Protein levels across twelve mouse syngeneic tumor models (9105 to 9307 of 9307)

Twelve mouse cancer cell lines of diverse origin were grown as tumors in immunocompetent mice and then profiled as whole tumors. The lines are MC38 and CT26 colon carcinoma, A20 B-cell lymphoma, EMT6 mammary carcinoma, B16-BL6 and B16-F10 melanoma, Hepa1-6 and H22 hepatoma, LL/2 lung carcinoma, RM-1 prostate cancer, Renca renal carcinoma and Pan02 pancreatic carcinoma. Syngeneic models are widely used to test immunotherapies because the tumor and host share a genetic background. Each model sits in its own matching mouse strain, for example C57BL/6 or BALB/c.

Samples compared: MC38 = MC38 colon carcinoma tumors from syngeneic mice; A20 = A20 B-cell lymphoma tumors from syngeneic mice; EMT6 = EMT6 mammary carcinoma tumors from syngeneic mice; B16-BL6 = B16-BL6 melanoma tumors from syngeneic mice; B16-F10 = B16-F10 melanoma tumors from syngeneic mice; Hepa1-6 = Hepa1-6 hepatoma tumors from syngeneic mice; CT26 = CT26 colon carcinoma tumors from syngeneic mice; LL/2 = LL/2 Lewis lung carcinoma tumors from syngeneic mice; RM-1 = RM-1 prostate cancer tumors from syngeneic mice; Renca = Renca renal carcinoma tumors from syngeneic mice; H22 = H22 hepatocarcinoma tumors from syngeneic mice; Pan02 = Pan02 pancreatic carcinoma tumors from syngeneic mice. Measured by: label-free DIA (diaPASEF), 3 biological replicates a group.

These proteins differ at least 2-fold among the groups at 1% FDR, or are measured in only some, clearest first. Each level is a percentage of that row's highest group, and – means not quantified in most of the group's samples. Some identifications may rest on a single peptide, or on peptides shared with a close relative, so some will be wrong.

gene,description,MC38,A20,EMT6,B16-BL6,B16-F10,Hepa1-6,CT26,LL/2,RM-1,Renca,H22,Pan02
Q8VCE4,Uncharacterized protein C9orf40 homolog,85,59,73,70,30,49,94,89,92,27,100,34
Arl13b,ADP-ribosylation factor-like protein 13B,78,75,68,54,81,48,100,98,97,85,72,51
Txlnb,Beta-taxilin,–,–,–,100,51,73,–,–,42,–,–,54
Fzd6,Frizzled-6,–,–,88,100,87,60,32,–,78,82,–,78
Atg13,Autophagy-related protein 13,70,89,69,64,72,77,78,48,100,85,80,67
Prkd1,Serine/threonine-protein kinase D1,100,56,51,–,43,44,35,48,78,–,36,56
Tceanc,Transcription elongation factor A N-terminal and central domain-containing protein,77,44,100,70,58,66,57,64,70,96,46,98
Themis,Protein THEMIS,–,31,–,–,–,52,–,32,–,100,62,52
Fam221a,Protein FAM221A,–,39,40,91,57,34,–,31,33,60,100,32
Gnat1/Gnat3,Guanine nucleotide-binding protein G(t) subunit alpha-1,–,–,–,95,87,59,–,74,–,100,40,42
Sema3e,Semaphorin-3E,67,38,29,64,36,86,–,100,30,59,93,98
Armc7,Armadillo repeat-containing protein 7,89,90,63,45,36,71,73,92,53,70,100,80
Atp1a4,Sodium/potassium-transporting ATPase subunit alpha-4,–,–,–,–,36,–,–,100,–,–,–,–
Q9CPS8,Small membrane A-kinase anchor protein,–,–,–,33,100,–,–,–,–,–,–,–
Slc66a2,Solute carrier family 66 member 2,81,61,60,38,65,81,48,63,100,72,34,68
Dmwd,Dystrophia myotonica WD repeat-containing protein,62,34,77,37,45,100,36,76,77,47,58,51
Mns1,Meiosis-specific nuclear structural protein 1,41,87,–,100,77,–,–,75,45,–,–,36
Ltc4s,Leukotriene C4 synthase,34,100,88,35,51,38,28,64,43,62,65,68
Zfp60,Zinc finger protein 60,61,88,–,96,98,81,55,57,47,46,31,100
Snx21,Sorting nexin-21,77,51,61,63,–,84,97,64,100,96,38,78
Znf703,Zinc finger protein 703,28,–,67,39,–,100,30,28,75,60,52,43
Stat4,Signal transducer and activator of transcription 4,77,46,34,–,–,47,39,100,44,33,71,90
Ulk1,Serine/threonine-protein kinase ULK1,64,83,69,48,70,100,53,46,44,91,70,74
Stox2,Storkhead-box protein 2,–,–,–,34,100,–,–,–,–,–,–,–
Dynll1,"Dynein light chain 1, cytoplasmic",61,61,100,66,49,76,68,68,77,78,63,90
Areg,Amphiregulin,–,–,60,–,–,30,39,–,51,–,100,–
Skil,Ski-like protein,58,43,53,37,48,60,40,38,60,68,89,100
Nod1,Nucleotide-binding oligomerization domain-containing protein 1,58,51,52,61,41,45,65,78,43,52,55,100
Dmpk,Myotonin-protein kinase,–,–,–,–,–,–,–,–,–,100,–,34
Tmem94,Transmembrane protein 94,62,67,42,71,100,58,57,63,47,64,45,50
Cfap58,Cilia- and flagella-associated protein 58,58,91,78,43,43,58,100,79,85,54,72,92
Fam168a,Protein FAM168A,48,52,66,85,77,64,48,36,100,87,70,52
Cd244,Natural killer cell receptor 2B4,42,–,86,–,–,96,100,75,96,–,–,99
Cenpb,Major centromere autoantigen B,63,100,59,71,82,90,72,67,73,51,44,76
Egr3,Early growth response protein 3,–,–,–,–,–,–,–,–,100,–,–,28
Ptpn18,Tyrosine-protein phosphatase non-receptor type 18,–,75,100,–,–,–,45,–,–,–,–,37
Zup1,Zinc finger-containing ubiquitin peptidase 1,52,100,67,61,60,51,34,31,33,50,34,41
Cox6a1,"Cytochrome c oxidase subunit 6A1, mitochondrial",47,64,39,73,100,44,59,68,46,63,44,42
Mtrf1,"Peptide chain release factor 1, mitochondrial",66,100,57,70,96,46,84,75,84,75,72,67
Mrgprf,Mas-related G-protein coupled receptor member F,–,–,73,–,–,–,100,–,–,30,41,69
Actr3b,Actin-related protein 3B,100,65,–,89,97,71,63,60,56,42,–,61
Kctd3,BTB/POZ domain-containing protein KCTD3,59,72,98,65,100,96,48,80,59,43,66,74
Mocs2,Molybdopterin synthase sulfur carrier subunit,62,81,55,56,36,46,49,47,50,100,92,75
L3mbtl3,Lethal(3)malignant brain tumor-like protein 3,100,59,51,60,64,56,80,48,77,–,60,57
Capn15,Calpain-15,68,48,83,75,49,74,67,72,97,93,100,88
Dzip3,E3 ubiquitin-protein ligase DZIP3,90,51,77,100,80,85,35,53,58,63,68,68
Cuedc2,CUE domain-containing protein 2,80,100,56,95,58,52,75,77,63,43,73,60
Polr2l,"DNA-directed RNA polymerases I, II, and III subunit RPABC5",42,79,32,37,38,41,50,42,57,60,100,51
Bdp1,Transcription factor TFIIIB component B'' homolog,55,100,42,43,64,58,58,52,60,50,87,52
Rgs12,Regulator of G-protein signaling 12,52,44,100,68,53,63,53,40,44,69,58,77
Fbxo46,F-box only protein 46,44,100,40,47,56,59,38,38,51,46,35,61
Znf276,Zinc finger protein 276,49,55,92,35,68,78,100,91,50,68,75,67
Ten1,CST complex subunit TEN1,49,79,51,61,66,62,80,63,100,52,61,91
Tnrc6c,Trinucleotide repeat-containing gene 6C protein,57,53,39,100,81,81,56,49,57,57,36,88
Entrep3,Protein ENTREP3,–,–,–,–,–,–,31,–,100,–,–,–
Fam168b,Myelin-associated neurite-outgrowth inhibitor,–,37,–,100,32,38,–,–,65,30,–,–
Gpatch2l,G patch domain-containing protein 2-like,–,63,56,–,100,62,–,53,35,–,–,84
Odf2,Outer dense fiber protein 2,70,100,77,62,75,66,39,41,79,51,88,70
Dlg2,Disks large homolog 2,64,100,38,70,40,54,54,56,54,87,98,54
Hivep2,Transcription factor HIVEP2,84,74,89,66,70,45,64,38,72,100,87,51
Slc39a7,Zinc transporter SLC39A7,70,35,52,59,100,35,45,55,69,41,51,47
Ankrd11,Ankyrin repeat domain-containing protein 11,74,90,76,100,100,72,72,60,92,72,49,59
Pxmp2,Peroxisomal membrane protein 2,55,34,–,81,87,–,47,83,–,44,100,58
Crebrf,CREB3 regulatory factor,–,47,–,39,45,51,100,96,46,35,30,31
Card14,Caspase recruitment domain-containing protein 14,–,–,–,30,100,–,–,–,–,–,–,–
Zfp2,Zinc finger protein ZFP2,78,86,50,64,79,78,69,78,100,57,47,76
Cenpl,Centromere protein L,68,94,53,73,62,41,59,100,45,58,90,75
Tubal3,Tubulin alpha chain-like 3,84,71,100,61,64,51,65,56,35,72,72,87
Lsm8,U6 snRNA-associated Sm-like protein LSm8,61,77,49,68,44,62,57,57,73,56,100,57
Polr2f,"DNA-directed RNA polymerases I, II, and III subunit RPABC2",73,100,54,59,47,57,58,70,74,56,99,54
Pex7,Peroxisomal targeting signal 2 receptor,75,100,45,72,45,77,62,47,76,71,84,67
Gas2l1,GAS2-like protein 1,48,–,55,54,68,70,38,78,100,73,54,63
Naa11,N-alpha-acetyltransferase 11,77,72,69,37,31,54,47,77,48,67,100,82
Nlrc4,NLR family CARD domain-containing protein 4,62,98,57,–,–,100,65,46,30,37,42,71
Fam32a,Protein FAM32A,76,91,66,80,85,44,47,87,100,86,90,53
Fbxl17,F-box/LRR-repeat protein 17,56,46,56,85,66,70,92,68,100,66,59,85
H1-3,Histone H1.3,63,49,91,85,69,82,67,42,80,73,98,100
Rnf139,E3 ubiquitin-protein ligase RNF139,94,71,73,90,100,63,59,82,62,37,45,86
Ofd1,Centriole and centriolar satellite protein OFD1,100,46,72,61,78,60,68,75,88,64,64,50
Ifnar2,Interferon alpha/beta receptor 2,53,56,65,49,100,–,61,40,33,47,55,56
Lad1,Ladinin-1,–,–,100,–,–,–,–,–,–,–,–,32
Rpl8,Large ribosomal subunit protein uL2,63,59,64,43,44,47,65,61,100,61,44,54
Adam19,Disintegrin and metalloproteinase domain-containing protein 19,39,46,70,78,62,52,62,46,100,40,41,86
Rilp,Rab-interacting lysosomal protein,83,–,–,–,43,64,50,89,31,100,63,79
E2f5,Transcription factor E2F5,–,–,–,100,–,51,34,50,33,–,–,–
Tmprss13,Transmembrane protease serine 13,66,58,88,78,100,76,73,69,49,81,77,76
Rpl31,Large ribosomal subunit protein eL31,100,76,77,63,49,59,73,68,83,65,58,76
Znf639,Zinc finger protein 639,81,100,72,77,65,58,49,90,75,77,68,54
Casp8ap2,CASP8-associated protein 2,57,87,78,34,72,61,43,47,53,99,100,45
Fancm,Fanconi anemia group M protein homolog,41,70,–,60,77,34,44,100,41,36,43,47
Spidr,DNA repair-scaffolding protein,90,46,49,61,54,61,73,52,48,100,53,43
Ksr1,Kinase suppressor of Ras 1,57,48,88,50,50,52,51,66,84,37,42,100
Elof1,Transcription elongation factor 1 homolog,72,89,48,41,46,59,66,93,97,90,100,76
Scn5a,Sodium channel protein type 5 subunit alpha,–,–,–,–,–,–,–,–,–,43,–,100
Disp1,Protein dispatched homolog 1,47,44,63,97,100,–,73,53,58,–,–,33
E2f3,Transcription factor E2F3,49,100,63,65,64,65,42,79,81,57,77,51
Kmt2c,Histone-lysine N-methyltransferase 2C,70,51,59,100,69,53,46,39,41,67,76,73
H2az1/H2az2,Histone H2A.Z,43,44,37,50,51,51,75,58,52,79,100,76
Mcm8,DNA helicase MCM8,61,59,69,47,67,46,76,51,56,94,100,42
Casq1,Calsequestrin-1,–,–,22,–,–,18,–,–,36,–,12,100
Efna5,Ephrin-A5,32,–,74,75,70,–,60,46,–,68,44,100
Cps1,"Carbamoyl-phosphate synthase [ammonia], mitochondrial",56,75,100,50,79,41,65,58,75,61,66,67
Med19,Mediator of RNA polymerase II transcription subunit 19,52,80,63,55,79,100,69,77,100,65,97,49
Cibar1,CBY1-interacting BAR domain-containing protein 1,62,73,–,37,56,100,61,47,61,87,85,54
Mdfic,MyoD family inhibitor domain-containing protein,47,–,84,71,81,50,81,100,62,76,–,–
Tmem50a,Transmembrane protein 50A,72,78,59,83,70,42,100,54,37,75,57,76
Elovl1,Very long chain fatty acid elongase 1,49,55,90,74,100,54,56,73,65,52,58,56
Znf382,Zinc finger protein 382,47,100,49,45,40,64,93,71,88,86,78,82
Gatad1,GATA zinc finger domain-containing protein 1,90,85,57,70,100,60,75,73,72,45,60,77
Adam2,Disintegrin and metalloproteinase domain-containing protein 2,78,100,–,50,37,65,57,45,55,37,39,37
Pacrgl,PACRG-like protein,33,82,93,93,78,–,69,100,52,–,–,34
Trpt1,tRNA 2'-phosphotransferase 1,79,79,75,83,43,98,90,74,95,100,64,66
Tmem39a,Transmembrane protein 39A,87,85,90,81,76,48,69,75,100,86,42,60
Lrp4,Low-density lipoprotein receptor-related protein 4,52,35,72,49,40,47,61,44,39,60,100,53
Tmem220,Transmembrane protein 220,40,–,37,91,92,–,67,87,52,100,–,–
Fabp3,"Fatty acid-binding protein, heart",38,89,75,65,39,100,55,36,56,95,42,76
Fcn2,Ficolin-2,–,–,100,–,–,–,94,38,–,94,68,46
Ptprb,Receptor-type tyrosine-protein phosphatase beta,69,38,90,77,87,48,81,61,63,91,100,79
Akap5,A-kinase anchor protein 5,–,100,–,–,–,–,–,–,–,33,–,44
Dcaf15,DDB1- and CUL4-associated factor 15,92,100,81,48,–,74,57,68,49,57,74,52
Tmem248,Transmembrane protein 248,60,100,74,57,78,57,84,42,34,55,64,62
Gpr37,Prosaposin receptor GPR37,–,–,–,39,100,–,–,–,–,–,–,–
Dcaf17,DDB1- and CUL4-associated factor 17,57,100,37,56,45,64,38,39,43,90,67,46
Insig2,Insulin-induced gene 2 protein,100,61,65,72,94,58,65,57,42,86,54,97
Btbd1,BTB/POZ domain-containing protein 1,63,55,100,54,63,49,51,57,62,61,51,71
Rnf220,E3 ubiquitin-protein ligase Rnf220,61,100,64,49,44,53,72,54,55,51,60,61
Naif1,Nuclear apoptosis-inducing factor 1,37,100,–,36,–,–,–,36,–,–,37,–
Hbp1,HMG box-containing protein 1,70,54,69,37,36,72,39,73,60,100,46,70
Msl1,Male-specific lethal 1 homolog,54,81,51,48,76,100,54,86,87,64,91,71
Rpl19,Large ribosomal subunit protein eL19,89,70,71,52,53,54,83,75,100,50,45,71
Rara,Retinoic acid receptor alpha,46,49,64,52,50,66,70,54,100,59,76,99
Olfml2a,Olfactomedin-like protein 2A,–,–,–,–,–,100,–,–,–,–,–,37
Det1,DET1 homolog,54,100,58,50,73,96,82,76,60,59,69,64
Zfp90,Zinc finger protein 90,75,88,74,43,55,90,60,65,78,72,60,100
Ifi44l,Interferon-induced protein 44-like,–,80,69,–,–,–,100,–,–,48,54,–
Tbc1d32,Protein broad-minded,97,57,83,91,85,45,62,78,69,100,63,88
Dzip1l,Cilium assembly protein DZIP1L,–,–,–,61,100,–,44,36,62,–,–,52
Spop,Speckle-type POZ protein,61,94,70,54,93,58,47,52,80,100,46,56
Armc5,Armadillo repeat-containing protein 5,89,100,68,71,80,49,50,59,55,52,47,52
Pde4c,"3',5'-cyclic-AMP phosphodiesterase 4C",–,52,–,–,–,45,–,–,36,100,–,–
Q80X32,UPF0461 protein C5orf24 homolog,67,55,47,68,100,51,47,40,77,41,45,53
B3galnt1,"UDP-GalNAc:beta-1,3-N-acetylgalactosaminyltransferase 1",85,65,54,59,71,38,72,90,37,71,64,100
Sox13,Transcription factor SOX-13,63,96,–,67,100,–,49,63,72,61,–,37
Dcbld1,"Discoidin, CUB and LCCL domain-containing protein 1",43,81,–,100,82,55,–,–,–,–,–,–
Matcap1,Microtubule-associated tyrosine carboxypeptidase 1,84,71,38,48,45,100,–,62,43,88,91,–
Adnp2,Activity-dependent neuroprotector homeobox protein 2,69,85,47,72,85,68,60,83,100,72,86,70
Rnf115,E3 ubiquitin-protein ligase RNF115,86,100,41,65,60,59,61,71,89,74,60,59
Twist1,Twist-related protein 1,44,–,–,–,–,–,67,100,91,–,–,49
Inip,SOSS complex subunit C,53,86,41,78,77,81,64,82,79,100,83,53
Large2,Xylosyl- and glucuronyltransferase LARGE2,100,–,–,96,87,–,64,80,–,–,41,–
Ptgds,Prostaglandin-H2 D-isomerase,–,–,–,100,89,–,–,–,–,–,45,–
Mc1r,Melanocyte-stimulating hormone receptor,–,–,–,42,100,–,–,–,–,–,–,–
Nectin3,Nectin-3,100,–,70,61,95,37,–,67,66,74,–,–
Angpt1,Angiopoietin-1,43,–,100,–,–,–,–,–,–,–,–,50
Slc22a21/Slc22a5,Solute carrier family 22 member 21,–,65,66,90,100,–,88,76,–,72,89,42
Abhd17a,Alpha/beta hydrolase domain-containing protein 17A,42,65,69,71,73,61,76,100,56,69,43,73
Znf583,Zinc finger protein 583,79,84,53,47,77,78,91,73,100,59,53,89
Grk3,G protein-coupled receptor kinase 3,70,53,100,47,38,50,47,65,53,84,91,57
Bbs10,BBSome complex assembly protein BBS10,58,38,–,100,–,85,–,–,38,76,–,–
Rit1,GTP-binding protein Rit1,59,69,79,40,44,55,59,65,–,45,58,100
Rnf168,E3 ubiquitin-protein ligase RNF168,100,92,–,88,94,98,77,46,67,99,76,65
Mynn,Myoneurin,62,58,39,55,53,75,54,49,54,57,67,100
Sfmbt1,Scm-like with four MBT domains protein 1,47,70,53,60,87,78,–,66,99,44,65,100
Triap1,TP53-regulated inhibitor of apoptosis 1,72,61,90,95,64,90,89,52,44,100,67,60
Mtfmt,"Methionyl-tRNA formyltransferase, mitochondrial",56,74,47,70,77,46,50,87,53,72,100,58
Bbs9,Protein PTHB1,46,41,90,76,100,–,65,100,53,95,84,97
Radx,RPA-related protein RADX,43,100,67,49,75,42,51,57,66,86,74,41
Filip1,Filamin-A-interacting protein 1,–,–,–,100,58,45,53,76,50,–,–,48
Wipf3,WAS/WASL-interacting protein family member 3,–,–,–,100,48,–,–,–,–,–,–,–
Kctd13,BTB/POZ domain-containing adapter for CUL3-mediated RhoA degradation protein 1,100,83,64,77,86,44,54,67,42,63,87,75
Cacfd1,Calcium channel flower homolog,–,45,65,68,100,57,–,48,–,45,–,77
Fam193b,Protein FAM193B,53,100,69,72,78,61,54,49,70,60,98,54
Iffo2,Intermediate filament family orphan 2,67,–,55,55,54,60,58,49,100,52,–,61
Dusp19,Dual specificity protein phosphatase 19,68,53,55,83,70,57,82,45,51,100,50,53
Bace2,Beta-secretase 2,–,–,–,67,100,–,–,–,–,–,–,–
Znf496,Zinc finger protein 496,52,70,50,70,78,65,56,69,100,58,66,70
Trak1,Trafficking kinesin-binding protein 1,60,55,71,100,69,54,44,46,58,54,85,77
Fbxl3,F-box/LRR-repeat protein 3,55,100,70,54,46,48,79,63,69,63,69,73
Msantd4,Myb/SANT-like DNA-binding domain-containing protein 4,100,82,44,56,76,58,56,64,73,76,64,67
Klhdc3,Kelch domain-containing protein 3,56,60,62,64,65,62,44,62,67,78,100,69
Ino80b,INO80 complex subunit B,84,85,61,100,87,63,68,82,78,49,67,51
Smyd4,Protein-lysine N-methyltransferase SMYD4,56,67,57,100,79,49,56,88,58,65,83,66
Whamm,"WASP homolog-associated protein with actin, membranes and microtubules",75,100,69,64,98,61,46,56,79,60,57,78
Smad5,Mothers against decapentaplegic homolog 5,52,57,50,67,55,100,60,61,62,47,62,81
Cgrrf1,Cell growth regulator with RING finger domain protein 1,68,46,80,83,75,65,76,68,72,81,61,100
Klhl15,Kelch-like protein 15,61,86,97,83,96,48,66,100,57,63,61,86
Hmcn2,Hemicentin-2,96,96,70,83,70,49,48,50,79,100,73,88
Hdac5,Histone deacetylase 5,74,78,61,61,85,63,71,49,100,80,75,69
Asxl2,Putative Polycomb group protein ASXL2,77,79,54,96,74,100,81,71,88,84,83,50
Rnls,Renalase,–,50,73,80,–,–,100,–,–,82,54,–
Slc22a16,Solute carrier family 22 member 16,68,–,100,86,72,91,59,63,–,70,–,–
Igf2,Insulin-like growth factor 2,78,–,–,–,–,–,–,–,–,–,–,100
Nos1ap,Carboxyl-terminal PDZ ligand of neuronal nitric oxide synthase protein,–,–,–,–,–,100,–,–,–,64,–,–
Tspan10,Tetraspanin-10,–,–,–,75,100,–,–,–,–,–,–,–
Nipal3,NIPA-like protein 3,–,–,–,100,70,–,–,–,–,44,–,–
Fam174b,Membrane protein FAM174B,–,–,–,77,100,–,–,–,–,–,–,–
Brs3,Bombesin receptor subtype-3,–,–,–,86,100,–,–,–,–,–,–,–
Slc24a5,Sodium/potassium/calcium exchanger 5,–,–,–,89,100,–,–,–,–,–,–,–
Fcrl1,Fc receptor-like protein 1,–,100,–,–,–,–,–,–,–,–,–,–
P01628,Ig kappa chain V-II region MOPC 511,–,100,–,–,–,–,–,–,–,–,–,–
Gpx2,Glutathione peroxidase 2,–,–,–,–,–,100,–,–,–,–,–,–
Iyd,Iodotyrosine deiodinase 1,–,–,–,–,–,100,–,–,–,–,–,–
Aqp9,Aquaporin-9,–,–,–,–,–,–,–,–,–,100,–,–